# Lipid levels along the gastrointestinal tract of C57BL/6 mice with and without amoxicillin

Luminal contents were taken from the stomach, proximal, mid and distal small intestine, cecum and colon of C57BL/6 mice. The mice received either amoxicillin or vehicle in drinking water for 24 hours. Amoxicillin is a beta-lactam antibiotic that blocks bacterial cell wall synthesis. Lipids were measured by untargeted reversed-phase LC-MS/MS in positive mode.

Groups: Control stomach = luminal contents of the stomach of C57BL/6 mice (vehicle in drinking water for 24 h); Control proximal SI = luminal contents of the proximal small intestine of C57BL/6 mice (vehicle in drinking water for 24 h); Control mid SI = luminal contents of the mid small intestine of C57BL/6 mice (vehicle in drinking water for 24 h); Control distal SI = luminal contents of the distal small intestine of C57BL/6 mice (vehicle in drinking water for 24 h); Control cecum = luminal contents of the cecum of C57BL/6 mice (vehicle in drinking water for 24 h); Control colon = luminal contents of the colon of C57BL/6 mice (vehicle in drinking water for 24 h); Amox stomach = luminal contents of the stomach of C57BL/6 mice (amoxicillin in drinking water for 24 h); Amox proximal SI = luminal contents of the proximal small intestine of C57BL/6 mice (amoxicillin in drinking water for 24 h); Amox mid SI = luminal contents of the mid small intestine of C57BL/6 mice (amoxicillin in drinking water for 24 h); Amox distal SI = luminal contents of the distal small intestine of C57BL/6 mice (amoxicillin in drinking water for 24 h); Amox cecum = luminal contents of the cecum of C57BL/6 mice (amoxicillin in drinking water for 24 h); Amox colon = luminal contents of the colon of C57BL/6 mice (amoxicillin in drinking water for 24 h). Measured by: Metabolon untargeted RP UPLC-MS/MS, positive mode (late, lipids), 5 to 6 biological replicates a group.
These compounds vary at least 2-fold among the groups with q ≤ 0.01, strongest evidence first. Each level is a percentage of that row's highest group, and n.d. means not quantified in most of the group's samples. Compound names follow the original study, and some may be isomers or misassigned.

Name	Control stomach	Control proximal SI	Control mid SI	Control distal SI	Control cecum	Control colon	Amox stomach	Amox proximal SI	Amox mid SI	Amox distal SI	Amox cecum	Amox colon
LPC 19:0	<1	100	58	21	<1	<1	<1	99	35	3	<1	<1
SM 33:1;O2 (tentative)	1	100	25	4	<1	<1	<1	99	8	<1	<1	<1
PC 18:0/22:6	4	72	31	10	<1	<1	2	100	22	4	<1	1
PC 16:0/20:5 (tentative)	6	100	29	5	<1	1	3	82	11	2	<1	1
LPC 16:0	17	97	100	38	<1	1	19	82	76	7	1	3
PC 18:0/20:4	1	85	30	7	<1	1	1	100	18	3	<1	2
PC 16:0/22:6	17	93	27	6	1	1	7	100	13	2	<1	1
PC 16:0/20:4	4	100	36	5	1	1	2	97	15	2	<1	2
LPE 18:0	2	100	79	46	<1	2	3	92	47	7	1	3
PE 18:0/22:6 (tentative)	2	87	33	9	<1	<1	1	100	25	9	1	2
PC 18:2/20:4 (tentative)	6	100	35	9	<1	1	3	90	15	4	<1	2
LPE 16:0	22	100	68	28	1	2	20	75	30	5	2	3
LPC 20:0	5	100	67	27	1	4	5	79	27	4	1	2
PI 18:0/20:4	4	81	35	6	1	1	3	100	17	4	<1	2
PE 18:0/20:4	<1	83	29	8	1	<1	1	100	24	7	2	3
SM 18:1;O2/22:0 (tentative)	10	100	30	9	1	2	6	93	9	3	2	2
SM 35:1;O2	3	94	31	12	2	2	2	100	11	2	1	2
LPC O-18:0 (tentative)	10	82	68	51	2	3	10	100	34	5	1	2
PE 18:0/18:2 (tentative)	2	99	48	15	2	1	2	100	33	9	2	3
PC 18:0/18:2 (tentative)	5	100	49	16	2	2	3	98	31	7	1	3
PC 17:0/20:4 (tentative)	3	79	38	10	2	2	2	100	24	4	1	4
PC 18:0/20:3 (tentative)	2	91	40	17	2	6	1	100	23	6	1	4
Cer 17:1;O2/16:0 (tentative)	2	71	37	15	1	2	2	100	23	6	3	3
PC 17:0/18:2 (tentative)	3	95	35	13	2	2	2	100	22	5	1	3
SM 38:1;O2 (tentative)	7	95	20	5	<1	2	4	100	6	2	<1	2
PC 18:1/22:6 (tentative)	19	96	35	14	1	2	7	100	19	6	<1	2
SM 18:1;O2/14:0 or SM 16:1;O2/16:0 (tentative)	18	100	23	7	3	5	11	88	7	2	2	3
LPE O-16:0 (tentative)	5	78	100	41	2	4	3	82	34	4	2	3
PE 16:0/20:4 (tentative)	2	79	22	3	1	<1	1	100	16	3	<1	2
SM 34:1;O2	9	94	51	23	2	4	4	100	20	5	2	3
LPC 20:1 (tentative)	26	90	87	100	2	7	25	76	58	14	2	6
LPC 16:1 (tentative)	20	45	100	35	<1	1	15	25	68	4	<1	2
PE P-18:0/22:6 (tentative)	2	95	16	4	3	3	2	100	7	2	2	4
PC 16:0/18:0	10	100	32	15	2	4	9	90	16	6	2	4
SM 18:1;O2/18:0	11	97	26	9	2	4	7	100	10	3	1	3
PE 18:0/20:3 (tentative)	2	97	53	30	3	5	1	100	36	19	4	7
PC 16:0/18:2	15	98	55	16	3	3	9	100	34	6	2	4
PC P-16:0/18:1 (tentative)	100	2	<1	<1	3	6	22	3	<1	<1	2	7
HexCer 18:1;O2/16:0	8	69	46	13	2	3	4	100	23	6	3	3
SM 18:0;O2/16:0 (tentative)	5	100	73	31	3	5	3	89	25	7	3	5
PC 15:0/20:4 (tentative)	3	100	30	7	2	3	2	81	13	3	2	3
SM 18:1;O2/23:0 (tentative)	2	100	37	7	2	2	3	81	10	2	1	2
Cer 18:1;O2/16:0	4	78	53	33	3	4	4	100	38	12	4	6
PC 18:0/22:5 (tentative)	8	94	43	17	4	5	4	100	28	7	3	5
PC P-16:0/18:2 (tentative)	100	6	3	<1	2	3	17	6	<1	<1	1	5
SM 18:0;O2/22:0 (tentative)	5	100	66	20	4	5	3	68	14	5	3	4
PI 18:0/18:2	14	83	34	10	2	1	7	100	18	6	2	3
PE 16:0/22:6 (tentative)	9	82	32	6	2	2	5	100	24	6	2	3
Cholesterol	9	98	46	24	5	9	6	100	28	10	4	6
Cer 34:2;O2 (tentative)	9	72	49	51	5	6	8	100	39	17	4	6
PE-Cer 18:1;O2/16:0	4	100	36	19	4	4	4	91	13	5	4	4
PS 18:0_18:2	1	70	26	9	5	3	2	100	23	10	8	6
Cer 35:1;O2 (tentative)	6	78	51	35	3	4	6	100	39	16	4	5
PI 18:0_22:6 (tentative)	4	58	30	4	2	2	2	100	19	4	2	2
PC O-16:0/18:2 (tentative)	100	26	11	4	3	3	29	24	6	1	1	2
DG 18:2_20:4 (tentative)	7	100	28	11	2	2	8	86	10	8	1	3
PC 18:0/18:1	7	100	44	19	7	7	4	89	20	7	3	7
PE 16:0/18:2	21	100	39	10	5	3	10	93	25	6	3	4
SM 18:2;O2/16:0 or SM 18:1;O2/16:1 (tentative)	34	87	20	9	2	3	13	100	4	3	2	3
PI 18:0_20:3 (tentative)	4	82	49	13	2	3	2	100	26	9	2	4
SM 18:1;O2/24:0	22	100	33	16	3	6	14	78	13	5	4	4
LPC 18:1	41	89	100	67	1	3	42	67	64	10	2	7
PE 18:1/22:6 (tentative)	4	94	30	8	2	2	4	100	23	11	2	2
PE 18:1/18:2 (tentative)	16	100	37	12	4	2	9	93	26	12	3	5
PC O-18:0/20:4 (tentative)	9	85	83	28	7	6	6	100	52	9	5	6
CAR 18:2 (tentative)	13	81	100	45	7	8	10	89	85	24	3	6
CAR 20:0 (tentative)	21	100	26	7	5	4	12	68	10	5	4	5
PC 16:0/20:3 (tentative)	6	100	47	14	2	7	3	96	19	6	2	6
Phytosphingosine	4	51	85	70	7	7	6	50	100	41	7	7
PE 18:0/18:1	4	100	36	20	10	6	2	86	21	12	5	10
SM 39:1;O2 (tentative)	6	100	13	6	6	6	6	92	7	6	5	6
Cer 18:1;O2/18:0 (tentative)	14	88	34	20	4	7	12	100	32	13	5	6
PC 15:0/18:2 (tentative)	10	100	45	27	5	7	6	74	21	8	3	8
SM 36:0;O2 (tentative)	9	100	36	10	7	9	7	71	11	6	6	8
PC 16:0/16:0	100	67	48	30	6	13	83	67	48	14	7	11
CAR 18:0	40	100	49	25	5	6	23	82	35	17	5	8
SM 18:1;O2/16:0;O (tentative)	23	100	47	24	6	14	16	95	20	6	5	9
SM 18:1;O2/24:1 or SM 18:2;O2/24:0 (tentative)	46	100	32	16	6	8	33	92	13	7	5	6
SPH 17:1;O2	39	68	64	44	14	9	34	73	100	29	3	5
Sphingosine	30	49	79	64	27	14	17	53	100	34	3	4
SM 37:1;O2 (tentative)	7	100	11	7	7	7	7	97	7	6	6	7
CAR 20:1 (tentative)	39	100	46	25	6	8	19	84	34	10	6	6
PC 14:0/20:4 (tentative)	19	100	39	8	4	6	11	66	12	3	3	5
PI 16:0/20:4 (tentative)	9	75	55	5	1	1	4	100	25	3	1	2
PC 18:2/18:3 (tentative)	100	55	21	8	4	8	55	39	8	6	5	8
18:0/18:2 glycosyl-GPE (tentative)	3	100	10	3	3	3	3	63	5	3	3	3
CAR 18:1;DC (tentative)	2	6	35	61	4	3	25	10	84	100	39	58
Palmitoylcholine	69	98	100	20	9	16	55	89	79	18	7	12
PC 14:0/16:0	100	27	25	28	6	23	76	22	30	9	5	9
CAR 16:1 (tentative)	10	60	100	56	5	7	16	64	91	37	7	10
CAR 8:0	41	31	8	7	5	7	50	16	6	6	100	83
PE P-16:0/22:6 (tentative)	9	93	34	9	6	10	7	100	17	6	5	11
DG 16:0_20:4 (tentative)	29	72	39	9	4	5	23	100	35	12	3	4
PC 16:0/16:1 (tentative)	100	54	28	24	12	23	62	41	18	7	4	9
DG 18:2_22:6 (tentative)	91	94	25	15	6	15	100	66	13	25	3	10
LPE P-16:0 (tentative)	38	99	57	42	4	20	15	100	34	3	4	18
DG 18:2_18:3 (tentative)	100	9	5	13	12	35	89	6	6	23	3	12
PI 16:0/18:2	100	64	34	10	5	9	56	69	16	8	8	13
MGDG 18:2/18:2 (tentative)	100	10	8	7	10	15	91	9	7	6	6	13
DG 18:1_18:1 (tentative)	100	2	2	3	5	18	99	2	2	15	2	5
PC 18:0/22:4 (tentative)	12	100	46	18	11	10	11	100	21	13	10	11
DG 18:1_18:2	98	13	6	8	9	26	100	9	4	24	3	12
DG 18:2_18:2 (tentative)	100	28	11	11	12	31	90	21	8	23	3	14
PE 18:2_18:2 (tentative)	100	98	43	16	6	10	61	74	25	15	7	15
PG 16:0_16:0	18	6	2	2	100	38	12	6	3	2	7	11
DG 16:0_18:3 (tentative)	100	4	5	6	5	13	91	4	4	15	3	5
PC 20:0_20:4 (tentative)	12	91	37	14	11	10	10	100	22	10	9	11
PE P-16:0/18:2 (tentative)	100	47	16	8	33	15	21	40	7	4	15	22
PC P-16:0/20:4 (tentative)	100	19	16	4	7	30	27	28	11	3	8	34
DG 16:0_18:2 (tentative)	99	17	8	11	10	21	100	12	7	33	3	10
Glycitein	69	6	16	21	3	10	100	9	12	9	29	37
HexPE 18:0_20:4 (tentative)	7	100	10	7	7	7	7	64	8	6	6	7
PG 16:0_18:1	15	58	24	10	100	33	4	54	11	3	7	12
LPC 14:0	43	28	100	51	5	7	35	20	68	8	5	6
PE 16:0/16:1 (tentative)	28	28	12	11	100	38	5	23	7	6	12	11
DG 18:0/20:4 (tentative)	9	62	33	12	7	7	8	100	48	19	6	7
DGDG 18:2/18:3 (tentative)	100	15	40	6	7	12	68	9	24	5	5	8
Pheophorbide A	29	10	28	48	7	18	79	11	70	95	59	100
DGDG 18:3/18:3	100	19	47	6	6	12	73	12	26	5	4	11
Cer 18:1;O2/18:1 (tentative)	9	32	51	80	8	8	12	33	100	49	8	8
DG 34:3 (tentative)	97	11	5	6	4	11	100	6	3	17	2	3
PE 16:0_16:0 (tentative)	28	44	14	13	100	39	20	31	7	5	28	31
MGDG 16:0_18:2 (tentative)	55	3	4	18	100	52	39	3	4	3	10	14
D-Urobilin	5	4	4	4	18	30	12	5	17	27	100	88
DGDG 18:2/18:2 (tentative)	100	18	59	8	9	15	84	14	35	6	6	10
LPC 24:0	37	61	97	100	20	51	52	58	68	21	18	32
PC P-16:0/16:1 (tentative)	100	10	9	10	9	13	21	9	10	9	8	11
Afromosin	56	10	9	15	7	11	100	11	9	6	33	47
CAR 11:1	10	11	9	10	10	9	31	10	11	9	76	100
Linolenoyl ethanolamide	13	19	78	100	9	12	24	19	77	18	8	9
Sphingadienine	100	53	76	54	42	32	79	70	75	32	11	19
beta-Cryptoxanthin	39	7	24	65	60	100	49	6	69	68	40	81
DGDG 16:0/18:3	100	16	84	10	9	14	82	11	43	8	9	11
PE 16:0/18:1	83	92	37	28	100	31	31	78	21	13	17	24
Carotene diol	45	9	27	54	69	100	59	10	51	64	55	85
CAR 18:0;DC (tentative)	10	10	30	62	17	12	38	18	94	100	32	61
Dehydrophytosphingosine (tentative)	18	47	100	58	14	12	19	44	76	18	11	15
Palmitoyl ethanolamide	67	54	83	100	26	35	69	44	86	34	13	21
Palmitoleoyl ethanolamide (tentative)	100	31	40	50	20	32	91	28	45	26	12	14
DGDG 16:0/18:2 (tentative)	100	16	69	11	20	23	79	14	48	8	12	14
Pheophytin a	49	11	39	59	75	100	56	15	71	70	47	89
CAR 10:0	21	35	19	19	14	14	63	21	16	13	70	100
alpha-Tocopherol acetate	100	8	12	19	15	25	75	11	52	42	28	57
Cer 20:1;O2/20:0 (tentative)	100	42	39	23	31	32	80	72	53	33	12	12
Lignoceroyl ethanolamide (tentative)	100	14	25	18	22	41	76	19	12	15	12	13
delta-Tocopherol	82	15	38	71	68	100	74	14	67	66	49	73
1-Deoxysphinganine	76	59	53	37	100	66	23	43	28	20	19	26
gamma-Tocopherol or beta-Tocopherol	72	16	48	86	72	100	73	19	78	70	51	89
CAR 17:0 (tentative)	64	12	58	57	100	75	42	13	28	45	29	43
Stigmastadienone	77	17	42	70	61	100	58	26	72	75	57	82
Heptadecanoyl ethanolamide (tentative)	92	37	51	51	34	25	100	33	39	32	24	29
Arachidonoyl ethanolamide	100	53	60	44	42	52	80	45	50	38	22	32
gamma-Tocotrienol	80	31	57	70	70	100	79	25	53	47	32	53
beta-Sitosterol	64	34	69	85	58	100	52	34	93	85	53	84

Phosphatidylcholines, lysophospholipids and sphingomyelins are mostly highest in the proximal or mid small intestine in both arms and fall steeply along the tract, to near the lowest levels in cecum and colon. This fits bile phospholipid secretion into the duodenum, then absorption and microbial breakdown further down. The soy isoflavone glycitein is highest in stomach contents, consistent with its dietary origin.